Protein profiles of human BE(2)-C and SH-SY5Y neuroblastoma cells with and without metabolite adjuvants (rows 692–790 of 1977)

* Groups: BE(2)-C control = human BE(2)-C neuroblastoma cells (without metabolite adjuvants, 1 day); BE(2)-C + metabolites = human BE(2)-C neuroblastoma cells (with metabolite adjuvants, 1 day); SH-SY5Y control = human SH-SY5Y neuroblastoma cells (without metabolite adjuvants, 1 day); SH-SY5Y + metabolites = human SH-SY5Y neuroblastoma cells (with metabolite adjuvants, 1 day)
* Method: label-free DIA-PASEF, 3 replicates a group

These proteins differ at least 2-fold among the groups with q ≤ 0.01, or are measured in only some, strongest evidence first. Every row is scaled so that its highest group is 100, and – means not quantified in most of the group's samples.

gene name	BE(2)-C control	BE(2)-C + metabolites	SH-SY5Y control	SH-SY5Y + metabolites
MVB12A	43	40	100	80
ITGA3	28	12	93	100
DMAC2L	100	91	46	39
EPHA2	20	20	62	100
NCBP2AS2	100	84	28	27
CADM4	17	16	60	100
ILK	37	42	86	100
CMC1	30	24	100	70
MSH2	42	46	100	100
ZC3H6	42	25	79	100
GCSH	100	87	52	37
RBM19	100	94	45	39
ATP2B4	36	41	100	74
GDPD1	100	99	48	42
COASY	98	100	42	42
TRAM1	100	88	37	68
ST13	99	100	46	42
TMEM70	100	92	37	46
GRAMD1B	87	100	34	29
PIK3C2A	44	45	79	100
PNPLA4	18	42	100	77
PVR	97	100	37	40
SIN3A	44	43	96	100
DECR2	33	36	100	91
TMX1	98	100	48	40
TTYH3	75	82	31	100
AIFM1	100	98	52	45
SMUG1	29	26	100	96
TGOLN2	37	35	67	100
FAH	42	40	100	90
NEMP1	100	85	61	39
ARHGEF40	42	35	86	100
ACADS	100	84	40	38
ABCC1	100	98	44	39
PSRC1	78	100	17	55
MCCC2	100	93	61	42
POLI	25	25	100	91
CADPS2	100	98	27	37
TMEM205	100	88	40	42
CROCC	32	34	100	77
NUDT9	100	90	43	39
Q6ZSR9	40	34	89	100
SDHA	100	100	50	40
CLCN5	100	100	35	58
MPV17L2	100	97	21	32
COMTD1	100	93	14	–
PUDP	93	100	42	38
SUPV3L1	100	89	51	42
DEGS1	94	100	31	54
PRTFDC1	99	100	48	37
ARPC5	45	42	89	100
FANCD2	39	40	82	100
CYSTM1	87	100	24	45
SEC61A2	38	42	93	100
RPL7L1	100	88	52	43
MRRF	100	91	56	42
TIMP1	100	89	30	49
LAMP2	100	98	40	60
TNIK	100	90	38	47
KLF12	24	–	100	74
PPIH	46	46	100	91
HSPA12A	66	21	100	97
NDUFA4	100	93	57	35
NQO1	34	29	58	100
ACYP1	36	41	100	88
DTYMK	100	93	49	46
COL18A1	19	11	59	100
RCN3	31	30	39	100
MTARC1	41	32	100	69
ATR	89	100	39	44
PTPRA	26	30	100	83
ARHGEF1	43	47	93	100
INPP5K	37	37	99	100
DDX54	100	88	50	45
EHD3	40	37	89	100
CADM1	100	99	46	34
RNF213	43	43	100	99
CCNDBP1	89	100	33	27
CPNE8	100	91	30	–
NFKB1	41	47	96	100
EPHB4	27	21	70	100
FAIM	85	100	28	33
SDF4	97	100	39	56
NSA2	100	99	49	39
HOOK2	39	32	82	100
FKBP3	98	100	46	43
NAA25	96	100	42	47
CPSF7	44	49	100	92
DPM3	36	22	100	44
TSFM	100	96	48	40
TXNDC16	95	100	39	48
TAX1BP1	34	47	90	100
NDUFAF3	100	89	41	41
SH3GLB1	47	46	91	100
SMPD1	36	33	67	100
RIOX2	100	96	42	51
MAN2C1	94	100	38	44
USP15	98	100	43	46
GGCX	100	92	37	40